## Protein levels in primary human myotubes over ten days of differentiation with and without IGF1 (rows 1–240 of 1442)

Primary human myoblasts from vastus lateralis biopsies were differentiated in serum-free fusion medium, with or without 100 ng/ml recombinant IGF1, and harvested on day 1 and on days 3, 5 and 7 to 10. IGF1 is a growth factor made by muscle fibres that activates PI3K–Akt signalling and promotes myoblast fusion and hypertrophy. The profile tracks each protein across both conditions and all time points.

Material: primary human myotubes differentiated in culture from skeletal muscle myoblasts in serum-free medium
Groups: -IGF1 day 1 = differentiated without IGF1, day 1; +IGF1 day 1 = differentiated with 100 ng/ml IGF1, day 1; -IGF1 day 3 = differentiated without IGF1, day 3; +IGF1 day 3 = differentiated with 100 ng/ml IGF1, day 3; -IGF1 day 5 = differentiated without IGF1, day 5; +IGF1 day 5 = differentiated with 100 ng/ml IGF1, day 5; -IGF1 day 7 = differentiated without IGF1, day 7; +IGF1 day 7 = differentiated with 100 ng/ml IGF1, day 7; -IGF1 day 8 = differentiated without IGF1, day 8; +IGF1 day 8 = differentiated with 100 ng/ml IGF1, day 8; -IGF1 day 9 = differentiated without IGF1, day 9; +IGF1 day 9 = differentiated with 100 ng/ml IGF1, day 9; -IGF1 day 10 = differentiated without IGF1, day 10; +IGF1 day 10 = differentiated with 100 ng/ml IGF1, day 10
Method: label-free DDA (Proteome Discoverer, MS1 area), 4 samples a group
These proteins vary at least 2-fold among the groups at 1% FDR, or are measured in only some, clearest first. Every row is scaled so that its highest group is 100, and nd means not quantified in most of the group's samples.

gene	accession	description	-IGF1 day 1	+IGF1 day 1	-IGF1 day 3	+IGF1 day 3	-IGF1 day 5	+IGF1 day 5	-IGF1 day 7	+IGF1 day 7	-IGF1 day 8	+IGF1 day 8	-IGF1 day 9	+IGF1 day 9	-IGF1 day 10	+IGF1 day 10
MYH1	P12882	Myosin-1	<1	<1	2	22	21	64	40	90	45	100	35	93	28	79
HRC	P23327	Sarcoplasmic reticulum histidine-rich calcium-binding protein	<1	<1	8	39	45	76	84	100	90	97	78	93	63	79
LDB3	O75112	LIM domain-binding protein 3	<1	<1	3	11	16	51	37	82	52	100	40	100	35	91
MYBPH	Q13203	Myosin-binding protein H	<1	<1	9	31	28	75	51	100	46	97	31	100	17	60
GM2A	P17900	Ganglioside GM2 activator	1	<1	3	22	18	64	34	89	44	100	26	96	27	72
CASQ2	O14958	Calsequestrin-2	1	1	2	13	14	50	35	89	43	98	39	100	34	97
VIRMA	Q69YN4	Protein virilizer homolog	1	1	6	27	39	81	73	99	80	100	59	83	60	83
TBC1D9B	Q66K14	TBC1 domain family member 9B	2	1	5	26	22	59	42	81	48	100	38	90	27	72
PARN	O95453	Poly(A)-specific ribonuclease PARN	3	2	8	32	39	58	84	87	100	100	80	96	71	79
MYH7	P12883	Myosin-7	1	1	4	13	27	53	53	76	60	100	44	92	33	75
TNNT2	P45379	Troponin T, cardiac muscle	2	2	8	38	44	72	87	76	100	71	82	59	72	50
ACTN2	P35609	Alpha-actinin-2	2	2	11	35	49	58	82	73	100	82	79	69	79	65
SLC25A46	Q96AG3	Mitochondrial outer membrane protein SLC25A46	2	2	5	16	21	50	40	91	49	98	42	100	34	87
TNNT3	P45378	Troponin T, fast skeletal muscle	1	1	2	17	13	51	29	84	32	99	23	100	14	89
TNNC2	P02585	Troponin C, skeletal muscle	<1	<1	2	7	8	27	34	55	35	100	27	93	17	91
BIN1	O00499	Myc box-dependent-interacting protein 1	2	3	11	33	33	69	62	96	63	100	52	91	42	79
MYL4	P12829	Myosin light chain 4	1	1	6	19	20	62	53	78	51	100	33	87	26	66
MYL6B	P14649	Myosin light chain 6B	1	1	4	15	13	58	34	78	40	96	33	100	20	75
DPP4	P27487	Dipeptidyl peptidase 4	3	3	6	23	22	62	31	84	41	100	27	89	24	67
LMBRD2	Q68DH5	G-protein coupled receptor-associated protein LMBRD2	3	6	11	31	31	63	71	88	82	100	60	84	55	80
MYH3	P11055	Myosin-3	3	3	4	24	19	61	34	88	42	100	28	92	22	73
CKM	P06732	Creatine kinase M-type	4	4	6	18	21	49	43	87	50	96	43	100	34	88
TNNC1	P63316	Troponin C, slow skeletal and cardiac muscles	1	2	3	13	26	69	43	88	44	100	50	80	36	71
SMTN	P53814	Smoothelin	2	2	3	27	19	66	33	77	35	100	23	86	16	73
TPM2	P07951	Tropomyosin beta chain	4	5	8	29	38	72	72	97	76	100	64	93	59	84
PPP2R1B	P30154	Serine/threonine-protein phosphatase 2A 65 kDa regulatory subunit A beta isoform	4	6	16	32	43	60	66	90	67	100	58	90	45	90
KLHL41	O60662	Kelch-like protein 41	5	8	19	32	42	58	67	91	71	100	59	96	50	89
MYL2	P10916	Myosin regulatory light chain 2, ventricular/cardiac muscle isoform	2	<1	1	2	4	53	12	76	18	100	12	99	7	74
MYL1	P05976	Myosin light chain 1/3, skeletal muscle isoform	2	2	3	9	6	43	12	65	12	100	10	86	7	74
ENO3	P13929	Beta-enolase	7	7	11	26	27	59	47	96	52	100	45	97	36	90
FAM3C	Q92520	Protein FAM3C	5	5	7	29	26	67	45	93	51	100	39	90	32	75
RAPGEF6	Q8TEU7	Rap guanine nucleotide exchange factor 6	100	67	53	21	26	7	19	5	17	5	19	4	27	5
JPH1	Q9HDC5	Junctophilin-1	9	6	7	40	33	78	70	95	78	100	51	96	35	76
KLHL40	Q2TBA0	Kelch-like protein 40	8	8	12	20	24	47	38	78	42	88	37	100	26	87
ALPK3	Q96L96	Alpha-protein kinase 3	5	8	6	12	14	62	35	92	37	100	24	97	25	77
ACSL1	P33121	Long-chain-fatty-acid--CoA ligase 1	9	10	18	44	38	82	52	100	54	91	48	96	42	77
HSPB3	Q12988	Heat shock protein beta-3	10	9	16	35	45	72	89	90	95	100	90	98	74	100
TMOD1	P28289	Tropomodulin-1	8	8	11	30	38	74	74	86	78	100	64	82	53	70
MYL11	Q96A32	Myosin regulatory light chain 11	5	5	6	18	13	61	34	89	31	100	26	96	17	75
HMGCS1	Q01581	Hydroxymethylglutaryl-CoA synthase, cytoplasmic	9	15	16	76	57	100	56	89	58	64	83	76	80	61
F13A1	P00488	Coagulation factor XIII A chain	6	7	26	34	50	67	70	95	72	100	60	92	51	96
MYH8	P13535	Myosin-8	5	5	10	36	37	64	78	82	89	100	63	96	55	80
TNNI1	P19237	Troponin I, slow skeletal muscle	10	10	19	46	53	83	82	99	88	100	74	87	67	72
EXOC1	Q9NV70	Exocyst complex component 1	7	7	11	31	27	64	48	94	62	100	40	95	37	84
MYOM2	P54296	Myomesin-2	6	5	5	10	10	54	18	85	17	92	10	100	7	76
TFPI2	P48307	Tissue factor pathway inhibitor 2	100	71	80	27	47	8	22	4	33	4	38	3	37	2
CAV3	P56539	Caveolin-3	10	10	26	26	43	33	73	37	100	46	90	41	96	45
PYGM	P11217	Glycogen phosphorylase, muscle form	3	4	3	5	5	22	14	70	19	92	14	98	10	100
CSRP3	P50461	Cysteine and glycine-rich protein 3	3	3	3	7	5	20	13	57	15	78	14	96	10	100
EHBP1L1	Q8N3D4	EH domain-binding protein 1-like protein 1	10	10	14	29	31	73	63	99	69	100	53	97	42	87
PRXL2A	Q9BRX8	Peroxiredoxin-like 2A	12	11	15	12	24	34	37	76	54	82	70	93	70	100
MYH2	Q9UKX2	Myosin-2	9	9	8	16	21	33	53	56	100	74	88	72	77	72
SCD	O00767	Stearoyl-CoA desaturase	4	8	16	58	59	80	60	55	70	48	100	59	70	42
CKMT2	P17540	Creatine kinase S-type, mitochondrial	9	12	13	28	24	65	37	95	33	100	27	96	24	93
CACNG1	Q06432	Voltage-dependent calcium channel gamma-1 subunit	11	12	14	44	41	67	79	88	94	100	82	98	78	86
FDFT1	P37268	Squalene synthase	7	11	14	46	40	89	86	98	96	78	99	86	100	63
NACA	E9PAV3	Nascent polypeptide-associated complex subunit alpha, muscle-specific form	12	14	24	50	59	76	88	94	92	100	77	93	63	83
SYNPO2	Q9UMS6	Synaptopodin-2	12	11	19	32	43	61	83	70	100	71	87	67	79	56
SUCLG1	P53597	Succinate--CoA ligase [ADP/GDP-forming] subunit alpha, mitochondrial	11	11	16	30	30	66	41	90	47	100	36	96	31	77
NDRG1	Q92597	Protein NDRG1	100	80	67	28	35	15	28	9	26	13	31	11	29	15
ENG	P17813	Endoglin	100	75	41	22	23	9	18	6	24	9	22	9	29	14
TXLNB	Q8N3L3	Beta-taxilin	6	4	7	11	14	37	29	77	35	99	31	100	22	83
ALPL	P05186	Alkaline phosphatase, tissue-nonspecific isozyme	100	80	96	42	54	23	30	12	30	13	31	14	31	19
FABP3	P05413	Fatty acid-binding protein, heart	7	8	14	18	25	52	44	92	47	100	45	97	38	81
LRBA	P50851	Lipopolysaccharide-responsive and beige-like anchor protein	13	11	35	39	62	59	87	69	100	79	81	61	89	66
PODXL	O00592	Podocalyxin	100	99	43	42	25	25	20	21	21	19	17	14	19	13
ISYNA1	Q9NPH2	Inositol-3-phosphate synthase 1	8	8	19	69	48	87	57	100	55	87	42	72	33	64
MYOM1	P52179	Myomesin-1	7	7	7	8	9	47	17	64	14	77	11	100	6	53
PPP1R12B	O60237	Protein phosphatase 1 regulatory subunit 12B	9	8	12	34	21	63	48	88	52	100	36	85	29	84
DCLK1	O15075	Serine/threonine-protein kinase DCLK1	9	10	20	48	42	88	57	100	50	89	37	81	29	63
MYLK	Q15746	Myosin light chain kinase, smooth muscle	100	92	76	43	38	20	26	15	18	10	24	12	25	12
DHCR7	Q9UBM7	7-dehydrocholesterol reductase	15	17	19	37	39	73	64	91	81	91	93	97	100	91
NUCB1	Q02818	Nucleobindin-1	12	13	14	31	27	65	37	86	44	100	32	92	29	75
INPPL1	O15357	Phosphatidylinositol 3,4,5-trisphosphate 5-phosphatase 2	15	19	25	58	55	84	86	99	95	100	80	98	70	82
SGCG	Q13326	Gamma-sarcoglycan	10	8	13	15	24	41	53	60	64	100	56	91	51	80
VWA5A	O00534	von Willebrand factor A domain-containing protein 5A	10	7	10	17	17	53	23	86	22	100	25	92	22	90
FDPS	P14324	Farnesyl pyrophosphate synthase	16	17	16	30	35	75	70	100	84	94	89	94	94	87
MSMO1	Q15800	Methylsterol monooxygenase 1	10	16	15	51	35	66	49	76	60	79	77	100	55	83
MCM4	P33991	DNA replication licensing factor MCM4	95	100	57	51	22	19	5	13	4	11	9	7	6	9
SMYD1	Q8NB12	Histone-lysine N-methyltransferase SMYD1	7	7	11	33	24	57	46	91	40	100	31	86	23	74
PTGES	O14684	Prostaglandin E synthase	100	93	69	57	50	32	34	22	30	19	36	18	36	17
CCDC141	Q6ZP82	Coiled-coil domain-containing protein 141	16	16	27	40	58	79	79	92	84	90	79	100	74	74
TRIM55	Q9BYV6	Tripartite motif-containing protein 55	15	14	21	42	54	74	85	96	100	100	77	90	53	73
MYL6	P60660	Myosin light polypeptide 6	5	6	8	16	13	56	33	81	39	96	29	100	22	78
AIF1L	Q9BQI0	Allograft inflammatory factor 1-like	7	6	16	38	34	87	69	94	75	100	67	80	52	72
CORO7	P57737	Coronin-7	15	18	32	43	67	83	90	85	84	67	100	83	69	60
JPH3	Q8WXH2	Junctophilin-3	16	16	25	39	50	72	86	91	100	98	89	93	84	86
RBM24	Q9BX46	RNA-binding protein 24	10	16	17	42	35	73	51	91	55	100	40	90	33	78
IDI1	Q13907	Isopentenyl-diphosphate Delta-isomerase 1	15	18	25	71	58	100	79	87	80	72	81	76	69	56
PSMA2	P25787	Proteasome subunit alpha type-2	11	10	10	26	23	63	34	90	41	100	31	91	24	77
MYH6	P13533	Myosin-6	8	7	10	17	29	52	59	75	62	100	48	94	38	80
ABLIM3	O94929	Actin-binding LIM protein 3	10	5	32	65	58	95	79	89	74	83	73	100	77	76
GNG2	P59768	Guanine nucleotide-binding protein G(I)/G(S)/G(O) subunit gamma-2	4	2	4	2	27	74	46	89	45	100	50	82	36	76
CORO6	Q6QEF8	Coronin-6	10	9	16	26	39	72	50	92	49	100	43	87	26	81
SIRT2	Q8IXJ6	NAD-dependent protein deacetylase sirtuin-2	15	20	49	79	74	86	95	95	94	100	82	90	71	84
NES	P48681	Nestin	17	22	26	49	52	79	78	99	91	100	74	90	72	80
AIMP2	Q13155	Aminoacyl tRNA synthase complex-interacting multifunctional protein 2	15	16	19	37	37	71	55	90	62	100	51	100	46	85
COL1A2	P08123	Collagen alpha-2(I) chain	27	9	31	27	61	59	40	44	39	65	73	100	58	83
TRIT1	Q9H3H1	tRNA dimethylallyltransferase	19	23	28	53	57	83	82	100	95	98	82	94	82	81
ARHGAP12	Q8IWW6	Rho GTPase-activating protein 12	8	10	8	15	15	45	19	71	16	100	14	88	14	80
SUPT6H	Q7KZ85	Transcription elongation factor SPT6	100	71	58	23	22	8	16	7	17	5	15	5	30	5
PRKG1	Q13976	cGMP-dependent protein kinase 1	10	9	10	14	15	45	48	64	51	77	71	88	76	100
ABLIM1	O14639	Actin-binding LIM protein 1	16	15	44	58	70	71	85	63	95	69	85	70	100	73
AK1	P00568	Adenylate kinase isoenzyme 1	21	20	24	37	36	64	63	98	64	100	60	100	50	95
TARS2	Q9BW92	Threonine--tRNA ligase, mitochondrial	11	11	13	20	27	60	37	72	56	81	43	100	41	63
AK5	Q9Y6K8	Adenylate kinase isoenzyme 5	100	88	63	41	46	25	30	18	28	13	43	16	36	12
CARNS1	A5YM72	Carnosine synthase 1	7	8	8	30	31	61	61	100	58	99	57	99	47	79
WDR36	Q8NI36	WD repeat-containing protein 36	11	13	15	31	41	68	50	78	53	96	47	100	43	90
PI4K2A	Q9BTU6	Phosphatidylinositol 4-kinase type 2-alpha	18	23	25	51	49	81	75	98	81	100	68	85	64	80
TPD52L1	Q16890	Tumor protein D53	3	14	32	42	52	76	95	97	80	79	100	77	74	66
PGAM2	P15259	Phosphoglycerate mutase 2	5	4	5	8	7	38	17	72	20	91	21	98	11	100
MDK	P21741	Midkine	15	11	10	10	17	36	65	38	100	52	61	45	62	41
MYBPC2	Q14324	Myosin-binding protein C, fast-type	15	13	10	22	15	58	17	92	22	91	19	100	19	76
SASH1	O94885	SAM and SH3 domain-containing protein 1	100	84	55	35	29	16	18	6	17	15	22	13	18	23
RUVBL1	Q9Y265	RuvB-like 1	17	18	20	36	33	69	50	90	60	100	48	94	41	80
NUDT1	P36639	Oxidized purine nucleoside triphosphate hydrolase	11	11	11	38	38	62	83	90	90	100	61	95	56	82
RCSD1	Q6JBY9	CapZ-interacting protein	11	12	22	68	40	100	51	97	48	84	29	70	24	61
ALCAM	Q13740	CD166 antigen	100	84	65	38	38	23	32	20	33	18	34	21	38	24
KIF2A	O00139	Kinesin-like protein KIF2A	11	10	20	42	42	82	73	95	71	100	58	88	52	73
PLXNB2	O15031	Plexin-B2	19	18	20	32	34	69	43	88	49	100	40	94	36	81
SYNPO2L	Q9H987	Synaptopodin 2-like protein	13	16	24	44	35	81	66	98	68	100	43	88	38	71
SLC16A3	O15427	Monocarboxylate transporter 4	100	85	64	44	43	32	34	26	34	25	35	22	39	25
ATP1B1	P05026	Sodium/potassium-transporting ATPase subunit beta-1	100	91	84	70	82	50	48	31	41	21	39	23	37	14
UNC45B	Q8IWX7	Protein unc-45 homolog B	17	18	25	47	48	75	73	98	68	93	68	100	55	89
APOBEC2	Q9Y235	C->U-editing enzyme APOBEC-2	16	17	30	25	35	39	50	67	63	100	53	82	57	96
RTN4	Q9NQC3	Reticulon-4	26	23	33	45	53	71	83	87	100	99	83	89	89	90
MTSS2	Q765P7	Protein MTSS 2	14	16	23	44	49	62	85	90	100	93	78	84	80	78
PTPN12	Q05209	Tyrosine-protein phosphatase non-receptor type 12	15	15	16	32	31	64	48	88	56	100	43	91	35	77
ANPEP	P15144	Aminopeptidase N	70	52	100	46	81	29	58	23	59	23	68	25	75	26
MRC2	Q9UBG0	C-type mannose receptor 2	89	100	47	39	27	28	21	19	20	20	21	23	29	28
HMGB2	P26583	High mobility group protein B2	100	87	94	56	71	35	56	28	48	24	48	24	50	24
HACD1	B0YJ81	Very-long-chain (3R)-3-hydroxyacyl-CoA dehydratase 1	19	19	23	53	56	90	85	100	89	93	69	82	60	69
CAP2	P40123	Adenylyl cyclase-associated protein 2	25	28	39	50	56	71	77	90	78	100	69	96	65	92
DNAJB5	O75953	DnaJ homolog subfamily B member 5	11	12	14	41	23	62	44	100	47	100	34	100	31	82
PDLIM3	Q53GG5	PDZ and LIM domain protein 3	16	23	36	39	45	71	66	90	65	100	58	99	47	91
RAPGEF1	Q13905	Rap guanine nucleotide exchange factor 1	18	17	36	52	79	86	96	87	100	92	89	84	75	73
DPYSL5	Q9BPU6	Dihydropyrimidinase-related protein 5	11	17	13	17	17	18	42	34	79	51	92	55	100	61
TRIM54	Q9BYV2	Tripartite motif-containing protein 54	11	13	13	28	26	74	41	88	39	100	34	89	25	81
GABARAPL2	P60520	Gamma-aminobutyric acid receptor-associated protein-like 2	12	17	22	32	44	77	75	100	84	87	82	92	60	85
MCM7	P33993	DNA replication licensing factor MCM7	100	98	58	42	27	27	10	20	10	16	10	18	12	17
ANK3	Q12955	Ankyrin-3	6	7	16	9	18	40	71	47	100	85	82	75	80	77
FAM50A	Q14320	Protein FAM50A	17	17	16	39	30	70	41	85	47	100	34	89	33	70
HECTD3	Q5T447	E3 ubiquitin-protein ligase HECTD3	8	6	10	34	25	66	41	98	53	100	39	89	32	72
MCM3	P25205	DNA replication licensing factor MCM3	100	100	59	46	34	25	16	20	14	18	14	18	19	16
NCAM1	P13591	Neural cell adhesion molecule 1	20	20	38	54	69	76	92	77	100	80	89	75	90	69
PACSIN1	Q9BY11	Protein kinase C and casein kinase substrate in neurons protein 1	9	6	8	11	11	48	23	100	21	95	14	76	12	52
MMAB	Q96EY8	Corrinoid adenosyltransferase MMAB	22	18	27	46	39	67	48	70	58	78	61	100	73	95
MYOT	Q9UBF9	Myotilin	19	18	19	21	21	51	31	84	27	94	30	100	27	94
CAV1	Q03135	Caveolin-1	100	67	84	37	47	25	44	23	52	22	53	22	68	25
SETD7	Q8WTS6	Histone-lysine N-methyltransferase SETD7	12	15	23	31	43	69	100	76	71	93	97	93	64	79
RRP1	P56182	Ribosomal RNA processing protein 1 homolog A	85	85	100	58	70	37	46	18	35	15	38	14	50	11
XIRP1	Q702N8	Xin actin-binding repeat-containing protein 1	19	20	30	59	71	94	89	84	95	90	90	100	77	80
DMD	P11532	Dystrophin	25	25	31	38	47	70	78	87	85	94	81	100	70	85
JAM2	P57087	Junctional adhesion molecule B	21	20	31	50	58	72	82	73	100	65	89	61	91	64
NOTCH2	Q04721	Neurogenic locus notch homolog protein 2	100	69	43	25	21	16	13	5	25	10	24	10	29	10
ELAVL2	Q12926	ELAV-like protein 2	16	18	27	46	50	77	68	89	55	100	44	93	37	88
MYOM3	Q5VTT5	Myomesin-3	16	14	13	25	24	60	44	75	43	100	29	96	21	72
CD44	P16070	CD44 antigen	100	92	97	71	73	42	52	32	48	28	52	30	57	33
MVD	P53602	Diphosphomevalonate decarboxylase	21	21	21	50	32	81	67	100	73	98	72	96	83	94
NDUFS7	O75251	NADH dehydrogenase [ubiquinone] iron-sulfur protein 7, mitochondrial	22	22	33	44	51	70	66	92	69	100	56	94	54	89
PFKP	Q01813	ATP-dependent 6-phosphofructokinase, platelet type	100	90	73	55	50	39	39	29	36	29	34	29	36	31
ATP2B4	P23634	Plasma membrane calcium-transporting ATPase 4	100	91	91	55	61	31	41	22	35	21	43	24	43	26
ACAT2	Q9BWD1	Acetyl-CoA acetyltransferase, cytosolic	30	31	31	47	41	78	61	100	66	88	84	100	86	93
DHRS4	Q9BTZ2	Dehydrogenase/reductase SDR family member 4	21	21	24	42	45	61	83	87	98	99	79	100	72	85
HMOX1	P09601	Heme oxygenase 1	100	73	90	51	59	36	38	33	32	21	33	20	59	34
SORBS1	Q9BX66	Sorbin and SH3 domain-containing protein 1	21	18	31	35	46	69	67	96	78	100	61	98	54	86
PLOD2	O00469	Procollagen-lysine,2-oxoglutarate 5-dioxygenase 2	100	95	57	43	34	34	23	28	21	32	26	35	31	46
LIMCH1	Q9UPQ0	LIM and calponin homology domains-containing protein 1	21	18	22	35	33	56	51	82	64	100	45	99	43	82
VASP	P50552	Vasodilator-stimulated phosphoprotein	16	15	17	33	32	67	42	100	50	91	39	76	39	73
KRT7	P08729	Keratin, type II cytoskeletal 7	100	68	95	48	73	28	59	20	71	24	71	22	98	26
FLNB	O75369	Filamin-B	100	89	77	55	54	33	40	26	38	26	39	27	43	28
COQ9	O75208	Ubiquinone biosynthesis protein COQ9, mitochondrial	23	20	36	33	41	53	49	74	36	95	39	100	39	94
OPTN	Q96CV9	Optineurin	15	18	21	28	25	70	39	82	51	100	42	100	34	82
CYB5R1	Q9UHQ9	NADH-cytochrome b5 reductase 1	29	28	48	66	68	83	84	100	79	99	69	99	59	91
CACNB1	Q02641	Voltage-dependent L-type calcium channel subunit beta-1	17	18	19	40	37	77	58	97	65	100	49	87	35	81
GLUL	P15104	Glutamine synthetase	89	80	100	60	66	33	71	26	51	24	61	27	62	24
ATP6V0D1	P61421	V-type proton ATPase subunit d 1	24	25	24	48	57	65	81	75	100	85	81	76	82	77
STYXL2	Q5VZP5	Serine/threonine/tyrosine-interacting-like protein 2	15	17	21	41	46	72	57	90	52	89	55	100	41	74
PSMD1	Q99460	26S proteasome non-ATPase regulatory subunit 1	26	28	29	43	38	72	47	90	57	100	45	92	43	85
GSPT2	Q8IYD1	Eukaryotic peptide chain release factor GTP-binding subunit ERF3B	18	18	27	45	46	74	77	91	79	100	72	94	65	81
RTN2	O75298	Reticulon-2	31	16	31	40	49	87	68	100	69	100	65	98	47	82
CHP1	Q99653	Calcineurin B homologous protein 1	19	21	20	41	37	68	50	87	61	92	51	100	41	83
TRIM72	Q6ZMU5	Tripartite motif-containing protein 72	25	27	39	53	67	77	78	85	91	100	87	100	80	92
CDK18	Q07002	Cyclin-dependent kinase 18	19	20	22	37	53	65	100	70	91	69	86	51	78	52
MAP3K4	Q9Y6R4	Mitogen-activated protein kinase kinase kinase 4	16	16	22	44	41	77	58	100	55	91	38	96	28	63
TUBB6	Q9BUF5	Tubulin beta-6 chain	30	29	30	47	47	74	72	95	76	100	71	91	62	85
TRIOBP	Q9H2D6	TRIO and F-actin-binding protein	100	83	90	49	66	26	50	19	50	26	55	28	66	34
CDK5	Q00535	Cyclin-dependent kinase 5	65	60	100	46	76	26	45	17	34	18	47	17	50	19
MRPL28	Q13084	Large ribosomal subunit protein bL28m	16	15	22	32	31	65	42	91	42	100	35	89	27	75
SPARC	P09486	SPARC	19	22	19	30	21	55	26	62	33	88	45	100	39	87
FBLN2	P98095	Fibulin-2	100	70	60	40	36	27	26	16	30	19	23	17	32	26
MICAL2	O94851	[F-actin]-monooxygenase MICAL2	100	98	74	20	19	15	4	14	10	15	14	7	12	19
CDH13	P55290	Cadherin-13	90	73	100	44	69	31	60	30	60	30	61	32	69	37
MTOR	P42345	Serine/threonine-protein kinase mTOR	23	25	29	49	61	69	89	76	100	91	89	80	80	77
CYRIB	Q9NUQ9	CYFIP-related Rac1 interactor B	29	30	39	61	55	80	68	98	66	100	56	91	51	87
COL6A3	P12111	Collagen alpha-3(VI) chain	37	31	57	56	77	79	79	90	81	97	79	97	85	100
NT5E	P21589	5'-nucleotidase	81	59	100	40	72	29	54	26	52	22	59	23	63	24
WARS2	Q9UGM6	Tryptophan--tRNA ligase, mitochondrial	100	88	64	37	32	14	15	13	21	16	16	11	24	19
BCAR1	P56945	Breast cancer anti-estrogen resistance protein 1	17	25	22	51	42	87	64	86	69	100	58	86	55	80
TTC9	Q92623	Tetratricopeptide repeat protein 9A	22	14	40	57	88	84	97	99	100	100	66	98	72	83
PBXIP1	Q96AQ6	Pre-B-cell leukemia transcription factor-interacting protein 1	30	31	36	30	34	54	56	86	59	98	54	100	51	92
MXRA8	Q9BRK3	Matrix remodeling-associated protein 8	100	62	66	16	40	15	24	11	28	10	40	9	55	17
APPL2	Q8NEU8	DCC-interacting protein 13-beta	100	97	72	53	53	35	43	26	41	25	40	30	42	27
CKB	P12277	Creatine kinase B-type	28	32	42	74	59	86	77	100	71	96	62	90	49	82
MAP1A	P78559	Microtubule-associated protein 1A	30	36	40	59	59	80	74	93	73	100	62	89	64	85
ME1	P48163	NADP-dependent malic enzyme	34	37	39	55	48	82	56	99	53	100	58	96	56	96
DES	P17661	Desmin	26	27	39	48	51	72	68	93	71	100	59	97	58	91
RUNX1	Q01196	Runt-related transcription factor 1	92	79	100	57	78	41	61	36	60	33	62	31	76	32
MICAL1	Q8TDZ2	[F-actin]-monooxygenase MICAL1	31	38	39	65	57	89	84	100	91	98	78	90	72	86
TRAPPC8	Q9Y2L5	Trafficking protein particle complex subunit 8	26	24	32	59	70	90	100	96	98	90	92	81	78	70
GTF2F1	P35269	General transcription factor IIF subunit 1	94	100	83	74	64	45	46	33	47	31	43	24	43	28
ANKRD1	Q15327	Ankyrin repeat domain-containing protein 1	13	15	18	28	32	71	50	94	59	100	43	95	30	79
COL3A1	P02461	Collagen alpha-1(III) chain	33	15	62	33	100	75	54	47	48	61	74	81	64	77
HOMER1	Q86YM7	Homer protein homolog 1	20	22	27	41	25	80	59	95	67	89	72	100	36	84
TNNT1	P13805	Troponin T, slow skeletal muscle	15	13	23	40	35	91	46	94	44	100	42	89	31	74
PNP	P00491	Purine nucleoside phosphorylase	99	100	85	70	58	41	41	32	32	27	34	29	36	27
HSPB1	P04792	Heat shock protein beta-1	21	24	22	27	33	56	57	76	59	88	64	100	47	86
PROB1	E7EW31	Proline-rich basic protein 1	8	18	16	70	36	95	77	94	64	100	37	69	14	52
ANTXR1	Q9H6X2	Anthrax toxin receptor 1	100	84	76	51	51	39	36	29	34	24	51	31	55	33
ASAH1	Q13510	Acid ceramidase	35	33	42	48	54	68	59	86	56	91	60	94	61	100
TCAF1	Q9Y4C2	TRPM8 channel-associated factor 1	22	32	37	72	44	78	100	96	87	99	64	71	61	63
MYO18A	Q92614	Unconventional myosin-XVIIIa	33	35	38	51	54	77	73	92	80	100	69	92	71	92
PGPEP1	Q9NXJ5	Pyroglutamyl-peptidase 1	34	22	56	46	61	83	76	95	81	94	96	100	84	100
SORBS2	O94875	Sorbin and SH3 domain-containing protein 2	31	28	37	38	52	76	83	91	100	99	93	92	93	95
POLR2C	P19387	DNA-directed RNA polymerase II subunit RPB3	15	22	54	61	91	77	100	52	100	49	83	43	77	44
FHL1	Q13642	Four and a half LIM domains protein 1	26	23	26	29	36	59	65	89	81	97	65	100	65	88
ANP32E	Q9BTT0	Acidic leucine-rich nuclear phosphoprotein 32 family member E	100	77	85	55	64	32	35	30	34	24	36	27	36	27
MELTF	P08582	Melanotransferrin	97	72	89	53	100	15	48	18	68	19	65	13	79	13
H2AC20	Q16777	Histone H2A type 2-C	89	74	100	60	90	43	68	33	73	35	80	37	88	42
PALM2AKAP2	Q9Y2D5	PALM2-AKAP2 fusion protein	29	28	32	46	51	79	79	98	81	100	79	94	74	94
CD9	P21926	CD9 antigen	40	31	51	23	53	21	58	24	77	30	83	33	100	36
SNRNP200	O75643	U5 small nuclear ribonucleoprotein 200 kDa helicase	33	29	37	48	50	73	54	87	62	100	52	90	47	81
SLC7A1	P30825	High affinity cationic amino acid transporter 1	17	34	14	100	48	87	68	70	54	62	44	49	28	43
MIB1	Q86YT6	E3 ubiquitin-protein ligase MIB1	17	20	42	44	68	43	87	41	76	47	100	39	81	39
GAMT	Q14353	Guanidinoacetate N-methyltransferase	20	23	24	38	33	60	67	83	59	100	50	88	37	72
DIP2C	Q9Y2E4	Disco-interacting protein 2 homolog C	23	20	28	49	60	90	84	96	77	100	67	83	55	72
RALGPS2	Q86X27	Ras-specific guanine nucleotide-releasing factor RalGPS2	59	66	100	71	72	68	36	49	62	12	35	40	18	6
PREPL	Q4J6C6	Prolyl endopeptidase-like	27	31	35	68	39	83	57	100	49	99	41	81	36	81
RAB6D	Q53S08	Ras-related protein Rab-6D	100	99	45	19	17	21	18	21	18	21	19	18	18	21
JPH2	Q9BR39	Junctophilin-2	25	28	29	47	59	76	87	93	100	100	80	96	94	90

Sarcomeric and excitation–contraction proteins (MYH1, MYH7, MYH3, troponins, ACTN2, LDB3, CASQ2, HRC, CKM) are near zero on day 1 and climb over time, mostly reaching higher levels with IGF1 than without from day 3, although TNNT2 and ACTN2 are higher without IGF1 from day 7. Proteins such as GLUL, L1CAM and LMO7 run the other way, highest early and lower in IGF1-treated cultures; GCLM declines over time in both conditions. Cultures mix fused myotubes with unfused cells, so part of each trend reflects how many cells have differentiated.